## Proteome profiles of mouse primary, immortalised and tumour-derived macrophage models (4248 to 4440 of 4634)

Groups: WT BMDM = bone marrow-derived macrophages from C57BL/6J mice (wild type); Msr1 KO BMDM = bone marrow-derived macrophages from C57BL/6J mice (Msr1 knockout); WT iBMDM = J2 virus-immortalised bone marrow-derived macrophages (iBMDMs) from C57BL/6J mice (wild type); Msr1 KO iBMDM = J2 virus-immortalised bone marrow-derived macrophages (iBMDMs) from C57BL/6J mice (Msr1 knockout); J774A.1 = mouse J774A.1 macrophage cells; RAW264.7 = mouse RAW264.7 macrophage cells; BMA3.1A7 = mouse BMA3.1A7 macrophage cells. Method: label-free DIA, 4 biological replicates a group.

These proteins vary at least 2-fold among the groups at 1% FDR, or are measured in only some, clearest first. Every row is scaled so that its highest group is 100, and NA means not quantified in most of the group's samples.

gene,accession,protein_name,WT BMDM,Msr1 KO BMDM,WT iBMDM,Msr1 KO iBMDM,J774A.1,RAW264.7,BMA3.1A7
Mapre1,Q61166,Microtubule-associated protein RP/EB family member 1,52,52,78,48,65,57,100
Rfx1,P48377,MHC class II regulatory factor RFX1,69,42,57,36,54,70,100
Acly,Q91V92,ATP-citrate synthase,49,51,76,96,86,73,100
Slc39a10,Q6P5F6,Zinc transporter ZIP10,44,NA,75,100,NA,82,35
Pik3cd,O35904,"Phosphatidylinositol 4,5-bisphosphate 3-kinase catalytic subunit delta isoform",100,52,62,48,31,75,51
Ggps1,Q9WTN0,Geranylgeranyl pyrophosphate synthase,44,NA,52,66,NA,68,100
Cir1,Q9DA19,Corepressor interacting with RBPJ 1,NA,NA,100,44,36,50,70
Fau,P62862,Ubiquitin-like FUBI-ribosomal protein eS30 fusion protein,69,70,62,46,52,51,100
Wdr45,Q91VM3,WD repeat domain phosphoinositide-interacting protein 4,77,NA,NA,100,32,82,50
Bud23,Q9CY21,18S rRNA (guanine-N(7))-methyltransferase,NA,NA,67,100,51,82,82
Nras,P08556,GTPase NRas,85,83,71,56,100,96,41
Ufsp2,Q99K23,Ufm1-specific protease 2,48,38,58,70,100,79,48
Wdfy4,E9Q2M9,WD repeat- and FYVE domain-containing protein 4,85,100,62,74,44,63,73
Usp19,Q3UJD6,Ubiquitin carboxyl-terminal hydrolase 19,62,45,82,100,87,77,82
Rnf2,Q9CQJ4,E3 ubiquitin-protein ligase RING2,NA,42,55,77,100,64,89
Gtf3c5,Q8R2T8,General transcription factor 3C polypeptide 5,48,53,66,70,78,98,100
Tox4,Q8BU11,TOX high mobility group box family member 4,44,56,81,61,68,31,100
Naxd,Q9CZ42,ATP-dependent (S)-NAD(P)H-hydrate dehydratase,68,73,73,79,45,100,60
Zranb3,Q6NZP1,DNA annealing helicase and endonuclease ZRANB3,72,69,54,100,85,32,NA
H1-5,P43276,Histone H1.5,95,90,62,50,79,74,100
Cpt2,P52825,"Carnitine O-palmitoyltransferase 2, mitochondrial",100,95,68,72,49,71,63
Reps2,Q80XA6,RalBP1-associated Eps domain-containing protein 2,100,83,45,39,NA,NA,NA
Dctn6,Q9WUB4,Dynactin subunit 6,96,100,71,60,43,93,52
Tmod1,P49813,Tropomodulin-1,NA,NA,100,70,36,36,42
Nosip,Q9D6T0,Nitric oxide synthase-interacting protein,37,53,66,100,53,53,75
Mtmr14,Q8VEL2,"Phosphatidylinositol-3,5-bisphosphate 3-phosphatase MTMR14",84,50,31,NA,100,60,48
Dmxl1,Q6PNC0,DmX-like protein 1,100,89,66,52,32,62,70
Nmnat3,Q99JR6,Nicotinamide/nicotinic acid mononucleotide adenylyltransferase 3,NA,NA,100,84,NA,44,NA
Surf6,P70279,Surfeit locus protein 6,53,49,68,69,98,100,88
Polb,Q8K409,DNA polymerase beta,48,42,48,60,81,100,68
Ndufaf6,A2AIL4,"NADH dehydrogenase (ubiquinone) complex I, assembly factor 6",NA,NA,100,98,34,73,NA
Tcf12,Q61286,Transcription factor 12,NA,NA,99,69,33,60,100
Kdm3b,Q6ZPY7,Lysine-specific demethylase 3B,49,56,62,55,67,100,84
Naa40,Q8VE10,N-alpha-acetyltransferase 40,NA,NA,68,100,32,42,83
Dcun1d2,Q8BZJ7,DCN1-like protein 2,100,73,36,55,NA,31,43
Alkbh7,Q9D6Z0,"Alpha-ketoglutarate-dependent dioxygenase alkB homolog 7, mitochondrial",NA,46,38,60,80,100,31
Tmem205,Q91XE8,Transmembrane protein 205,94,100,47,41,40,69,NA
Parg,O88622,Poly(ADP-ribose) glycohydrolase,NA,37,73,66,51,62,100
Drap1,Q9D6N5,Dr1-associated corepressor,54,33,69,37,50,100,76
Sfxn2,Q925N2,Sideroflexin-2,40,NA,100,88,49,72,52
Ptrh2,Q8R2Y8,"Peptidyl-tRNA hydrolase 2, mitochondrial",48,50,89,100,97,66,97
Mtarc2,Q922Q1,Mitochondrial amidoxime reducing component 2,47,51,59,62,100,57,50
Ncaph2,Q8BSP2,Condensin-2 complex subunit H2,57,45,42,47,78,51,100
Cmc1,Q9CPZ8,COX assembly mitochondrial protein homolog,33,66,100,42,63,46,35
Mettl18,Q9CZ09,Histidine protein methyltransferase 1 homolog,NA,NA,53,37,31,61,100
Yeats4,Q9CR11,YEATS domain-containing protein 4,56,33,70,54,100,50,69
Tatdn1,Q6P8M1,Deoxyribonuclease TATDN1,31,NA,90,100,34,72,96
Uxs1,Q91XL3,UDP-glucuronic acid decarboxylase 1,NA,NA,33,100,99,40,72
Itpr1,P11881,"Inositol 1,4,5-trisphosphate-gated calcium channel ITPR1",NA,NA,35,68,100,53,61
Pigt,Q8BXQ2,GPI-anchor transamidase component PIGT,62,65,45,56,100,49,60
Lrrc20,Q8CI70,Leucine-rich repeat-containing protein 20,100,NA,43,30,NA,33,46
Lemd3,Q9WU40,Inner nuclear membrane protein Man1,84,69,44,53,100,74,72
Lztfl1,Q9JHQ5,Leucine zipper transcription factor-like protein 1,93,50,100,70,NA,41,80
Gna12,P27600,Guanine nucleotide-binding protein subunit alpha-12,100,75,35,35,69,NA,NA
Apaf1,O88879,Apoptotic protease-activating factor 1,100,67,75,74,41,61,30
Rbm4/Rbm4b,Q8C7Q4,RNA-binding protein 4,68,48,95,99,100,73,51
Vps37b,Q8R0J7,Vacuolar protein sorting-associated protein 37B,67,100,88,31,39,38,54
Actg2/Acta1,P63268,"Actin, gamma-enteric smooth muscle",100,84,53,55,95,83,50
Senp1,P59110,Sentrin-specific protease 1,NA,NA,52,68,98,47,100
Cybc1,Q3TYS2,Cytochrome b-245 chaperone 1,100,100,51,50,91,53,57
Ndufaf3,Q9JKL4,NADH dehydrogenase [ubiquinone] 1 alpha subcomplex assembly factor 3,NA,NA,78,100,90,74,40
Prmt7,Q922X9,Protein arginine N-methyltransferase 7,NA,NA,73,100,50,53,36
Q9CX25,Q9CX25,Uncharacterized protein C10orf143 homolog,NA,NA,100,59,NA,72,32
Fam76b,Q80XP8,Protein FAM76B,89,82,48,52,100,77,69
Lsm14a,Q8K2F8,Protein LSM14 homolog A,87,84,63,48,93,87,100
Plekhm1,Q7TSI1,Pleckstrin homology domain-containing family M member 1,93,100,65,88,47,45,52
Mrps12,O35680,Small ribosomal subunit protein uS12m,NA,NA,100,78,88,68,30
Prpf38b,Q80SY5,Pre-mRNA-splicing factor 38B,37,36,84,60,67,63,100
Ticam2,Q8BJQ4,TIR domain-containing adapter molecule 2,NA,NA,43,33,NA,100,NA
Tnfsf9,P41274,Tumor necrosis factor ligand superfamily member 9,NA,NA,NA,NA,84,33,100
Phrf1,A6H619,PHD and RING finger domain-containing protein 1,49,50,51,74,100,59,94
Cdv3,Q4VAA2,Protein CDV3,65,61,68,67,42,77,100
Med6,Q921D4,Mediator of RNA polymerase II transcription subunit 6,43,100,44,47,49,50,100
Bcas2,Q9D287,Pre-mRNA-splicing factor SPF27,61,46,99,61,73,45,100
Dpy19l1,A6X919,Protein C-mannosyl-transferase DPY19L1,NA,64,30,100,66,NA,NA
Bicra,F8VPZ9,BRD4-interacting chromatin-remodeling complex-associated protein,NA,NA,64,31,64,52,100
Nelfcd,Q922L6,Negative elongation factor D,37,41,72,46,73,59,100
Nr3c1,P06537,Glucocorticoid receptor,100,95,50,34,35,47,91
Tbc1d10a,P58802,TBC1 domain family member 10A,100,95,41,NA,53,61,62
Setd1a,E9PYH6,Histone-lysine N-methyltransferase SETD1A,48,49,63,71,100,74,78
Arpp19,P56212,cAMP-regulated phosphoprotein 19,32,41,94,76,74,100,57
Epsti1,Q8VDI1,Epithelial-stromal interaction protein 1,100,85,49,NA,NA,56,36
Map4k4,P97820,Mitogen-activated protein kinase kinase kinase kinase 4,80,100,70,49,95,63,71
Gmnn,O88513,Geminin,NA,NA,32,100,70,34,NA
Acot9,Q9R0X4,"Acyl-coenzyme A thioesterase 9, mitochondrial",100,98,53,63,50,64,48
D3Ertd751e,Q8BGN2,UPF0462 protein C4orf33 homolog,NA,NA,100,58,NA,32,NA
Slc30a6,Q8BJM5,Zinc transporter 6,NA,NA,38,67,53,45,100
Gaa,P70699,Lysosomal alpha-glucosidase,92,100,80,63,46,40,55
Dapp1,Q9QXT1,Dual adapter for phosphotyrosine and 3-phosphotyrosine and 3-phosphoinositide,NA,NA,NA,33,70,100,NA
Ndst1,Q3UHN9,Bifunctional heparan sulfate N-deacetylase/N-sulfotransferase 1,NA,NA,31,100,NA,NA,NA
Cxxc1,Q9CWW7,CXXC-type zinc finger protein 1,38,52,60,67,100,71,51
Znf330,Q922H9,Zinc finger protein 330,NA,NA,92,100,40,60,69
Dcaf11,Q91VU6,DDB1- and CUL4-associated factor 11,NA,61,80,58,34,100,88
Tent2,Q91YI6,Poly(A) RNA polymerase GLD2,NA,NA,81,100,46,38,NA
Alg11,Q3TZM9,"GDP-Man:Man(3)GlcNAc(2)-PP-Dol alpha-1,2-mannosyltransferase",100,33,58,74,80,49,74
Abitram,Q80ZQ9,Protein Abitram,NA,NA,79,100,36,38,59
Rcor3,Q6PGA0,REST corepressor 3,NA,NA,31,NA,76,63,100
Casc3,Q8K3W3,Protein CASC3,64,78,74,61,38,56,100
Wdr6,Q99ME2,tRNA (34-2'-O)-methyltransferase regulator WDR6,NA,NA,41,100,72,44,82
Adck1,Q9D0L4,AarF domain-containing protein kinase 1,79,79,54,100,71,39,47
Bltp3b,A2RSJ4,Bridge-like lipid transfer protein family member 3B,88,100,48,58,36,43,NA
Pwp1,Q99LL5,Periodic tryptophan protein 1 homolog,64,46,77,85,91,53,100
Gpd1l,Q3ULJ0,Glycerol-3-phosphate dehydrogenase 1-like protein,60,65,80,98,43,100,56
Rsrc1,Q9DBU6,Serine/Arginine-related protein 53,74,45,100,74,63,50,84
Rbck1,Q9WUB0,RanBP-type and C3HC4-type zinc finger-containing protein 1,100,91,56,45,58,100,75
Ctdsp1,P58466,Carboxy-terminal domain RNA polymerase II polypeptide A small phosphatase 1,NA,NA,76,NA,100,47,NA
Dck,P43346,Deoxycytidine kinase,71,44,34,47,70,67,100
Anapc2,Q8BZQ7,Anaphase-promoting complex subunit 2,32,35,79,100,53,67,98
Rai1,Q61818,Retinoic acid-induced protein 1,NA,NA,76,61,67,38,100
Dpep2,Q8C255,Dipeptidase 2,100,75,NA,NA,NA,41,NA
Zbtb11,G5E8B9,Zinc finger and BTB domain-containing protein 11,NA,NA,55,71,100,39,64
Naf1,Q3UMQ8,H/ACA ribonucleoprotein complex non-core subunit NAF1,NA,NA,80,100,57,45,38
Gpat4,Q8K2C8,Glycerol-3-phosphate acyltransferase 4,80,53,52,100,88,65,31
Krt19,P19001,"Keratin, type I cytoskeletal 19",56,100,NA,NA,NA,NA,38
Dpm3,Q9D1Q4,Dolichol-phosphate mannosyltransferase subunit 3,100,97,84,48,43,56,NA
Atf3,Q60765,Cyclic AMP-dependent transcription factor ATF-3,100,96,74,97,84,56,32
B3GNT2,Q9Z222,"N-acetyllactosaminide beta-1,3-N-acetylglucosaminyltransferase 2",NA,NA,NA,35,100,70,NA
Trappc13,Q3TIR1,Trafficking protein particle complex subunit 13,93,69,62,92,49,100,43
Stk24,Q99KH8,Serine/threonine-protein kinase 24,99,100,71,64,49,63,73
Tpst1,O70281,Protein-tyrosine sulfotransferase 1,NA,NA,39,36,100,38,NA
Pak4,Q8BTW9,Serine/threonine-protein kinase PAK 4,72,71,46,37,43,100,38
Txnrd3,Q99MD6,Thioredoxin reductase 3,NA,NA,79,59,39,NA,100
Osbpl3,Q9DBS9,Oxysterol-binding protein-related protein 3,93,100,46,40,40,63,37
Phkb,Q7TSH2,Phosphorylase b kinase regulatory subunit beta,86,73,34,NA,85,100,NA
Agpat1,O35083,1-acyl-sn-glycerol-3-phosphate acyltransferase alpha,100,84,40,43,96,53,NA
Xxylt1,Q3U4G3,Xyloside xylosyltransferase 1,NA,57,41,100,NA,45,40
Ipo11,Q8K2V6,Importin-11,38,95,96,100,68,81,99
Dera,Q91YP3,Deoxyribose-phosphate aldolase,78,80,90,66,66,100,45
Bacc1,Q9DCT6,BPTF-associated chromatin complex component 1,NA,NA,53,45,42,100,43
Znf280c,Q6P3Y5,Zinc finger protein 280C,NA,NA,65,66,100,44,61
Ndufb6,Q3UIU2,NADH dehydrogenase [ubiquinone] 1 beta subcomplex subunit 6,100,62,90,46,67,35,55
Ubac2,Q8R1K1,Ubiquitin-associated domain-containing protein 2,96,100,69,77,45,66,48
Dhrsx,Q8VBZ0,Polyprenol dehydrogenase,61,74,43,84,78,100,NA
Emc4,Q9CZX9,ER membrane protein complex subunit 4,83,76,58,74,100,63,49
Shcbp1,Q9Z179,SHC SH2 domain-binding protein 1,NA,NA,45,88,100,73,60
Zcchc8,Q9CYA6,Zinc finger CCHC domain-containing protein 8,71,74,48,51,59,57,100
Ctnnb1,Q02248,Catenin beta-1,NA,NA,44,100,98,49,NA
Lyrm2,Q8R033,LYR motif-containing protein 2,NA,NA,47,38,54,100,NA
Ncor1,Q60974,Nuclear receptor corepressor 1,48,64,84,48,65,100,78
Abca1,P41233,Phospholipid-transporting ATPase ABCA1,100,79,37,64,37,NA,NA
Znf830,Q8R1N0,Zinc finger protein 830,68,69,75,41,43,38,100
Fem1c/Fem1aa,Q8CEF1,Protein fem-1 homolog C,NA,47,NA,100,66,45,NA
Prxl2a,Q9CYH2,Peroxiredoxin-like 2A,63,39,53,100,75,NA,49
Fbxl15,Q91W61,F-box/LRR-repeat protein 15,NA,NA,40,50,50,52,100
Papola,Q61183,Poly(A) polymerase alpha,47,37,87,100,75,61,70
Gabarapl2,P60521,Gamma-aminobutyric acid receptor-associated protein-like 2,67,100,91,34,46,42,70
Vps13a,Q5H8C4,Intermembrane lipid transfer protein VPS13A,56,54,61,75,50,100,81
Dnajb1,Q9QYJ3,DnaJ homolog subfamily B member 1,84,87,63,50,100,77,85
Hikeshi,Q9DD02,Protein Hikeshi,NA,NA,57,60,NA,38,100
Spata2,Q8K004,Spermatogenesis-associated protein 2,NA,NA,100,36,NA,NA,NA
Prkar1a,Q9DBC7,cAMP-dependent protein kinase type I-alpha regulatory subunit,94,93,69,63,95,100,50
Ctu1,Q99J10,Cytoplasmic tRNA 2-thiolation protein 1,NA,NA,84,83,43,100,61
Slc25a1,Q8JZU2,"Tricarboxylate transport protein, mitochondrial",100,89,63,75,64,44,79
Kmt2b,O08550,Histone-lysine N-methyltransferase 2B,45,35,59,98,100,75,90
Ythdf1,P59326,YTH domain-containing family protein 1,100,44,52,43,85,39,93
Ssr4,Q62186,Translocon-associated protein subunit delta,75,74,53,83,100,79,43
Luc7l2,Q7TNC4,Putative RNA-binding protein Luc7-like 2,59,48,76,79,100,84,60
Rbm12b2/Rbm12b1,Q66JV4,RNA-binding protein 12B-B,NA,NA,63,55,35,100,72
Leng8,Q8CBY3,Leukocyte receptor cluster member 8 homolog,42,45,66,51,67,75,100
Mtor,Q9JLN9,Serine/threonine-protein kinase mTOR,83,81,100,85,47,85,76
Trps1,Q925H1,Zinc finger transcription factor Trps1,NA,NA,45,78,100,53,53
Arhgef10l,A2AWP8,Rho guanine nucleotide exchange factor 10-like protein,65,56,54,50,82,100,65
Wwox,Q91WL8,WW domain-containing oxidoreductase,34,41,74,35,100,84,63
Mmab,Q9D273,Corrinoid adenosyltransferase MMAB,99,63,100,59,37,60,47
Dgkd,E9PUQ8,Diacylglycerol kinase delta,NA,100,37,50,90,51,47
Nkiras2,Q9CR56,NF-kappa-B inhibitor-interacting Ras-like protein 2,100,49,71,59,35,44,46
Synrg,Q5SV85,Synergin gamma,82,100,68,48,43,81,68
Slc38a7,Q8BWH0,Sodium-coupled neutral amino acid transporter 7,100,46,NA,NA,NA,NA,NA
Hint3,Q9CPS6,Adenosine 5'-monophosphoramidase HINT3,100,68,60,34,NA,86,NA
Tdrd3,Q91W18,Tudor domain-containing protein 3,52,60,64,69,46,100,91
Otud5,Q3U2S4,OTU domain-containing protein 5,NA,NA,52,80,NA,38,100
Mettl14,Q3UIK4,N(6)-adenosine-methyltransferase non-catalytic subunit METTL14,NA,NA,99,34,39,75,100
Dnajb12,Q9QYI4,DnaJ homolog subfamily B member 12,57,48,61,100,89,74,55
Nfam1,Q8R4V1,NFAT activation molecule 1,NA,NA,35,NA,100,79,NA
Pold3,Q9EQ28,DNA polymerase delta subunit 3,39,59,77,65,77,96,100
Mlh1,Q9JK91,DNA mismatch repair protein Mlh1,NA,NA,88,100,40,76,75
Sqstm1,Q64337,Sequestosome-1,97,100,46,51,61,73,53
Ube2g2,P60605,Ubiquitin-conjugating enzyme E2 G2,96,56,74,88,100,80,46
Tjap1,Q9DCD5,Tight junction-associated protein 1,51,70,44,43,55,100,94
Ccdc174,Q3U155,Coiled-coil domain-containing protein 174,NA,NA,61,43,55,40,100
Ccdc117,Q6PB51,Coiled-coil domain-containing protein 117,NA,NA,52,63,38,NA,100
Exosc7,Q9D0M0,Exosome complex exonuclease RRP42,NA,NA,100,97,89,71,47
Cdc16,Q8R349,Cell division cycle protein 16 homolog,51,38,81,100,50,63,96
Rcc1l,Q9CYF5,RCC1-like G exchanging factor-like protein,NA,NA,76,100,42,73,42
Ythdf2,Q91YT7,YTH domain-containing family protein 2,72,70,61,80,60,46,100
Frmd4b,Q920B0,FERM domain-containing protein 4B,NA,66,41,52,90,80,100
Polr2m,Q6P6I6,DNA-directed RNA polymerase II subunit GRINL1A,43,NA,53,67,72,99,100
Echdc2,Q3TLP5,"Enoyl-CoA hydratase domain-containing protein 2, mitochondrial",NA,100,41,NA,NA,NA,94
Gtf2h2,Q9JIB4,General transcription factor IIH subunit 2,NA,NA,100,98,49,69,48
Tmem135,Q9CYV5,Transmembrane protein 135,100,74,59,40,48,49,42
Kntc1,Q8C3Y4,Kinetochore-associated protein 1,41,62,88,81,54,76,100
Wac,Q924H7,WW domain-containing adapter protein with coiled-coil,100,50,70,36,39,58,98
Cmpk2,Q3U5Q7,"UMP-CMP kinase 2, mitochondrial",100,41,42,NA,22,60,NA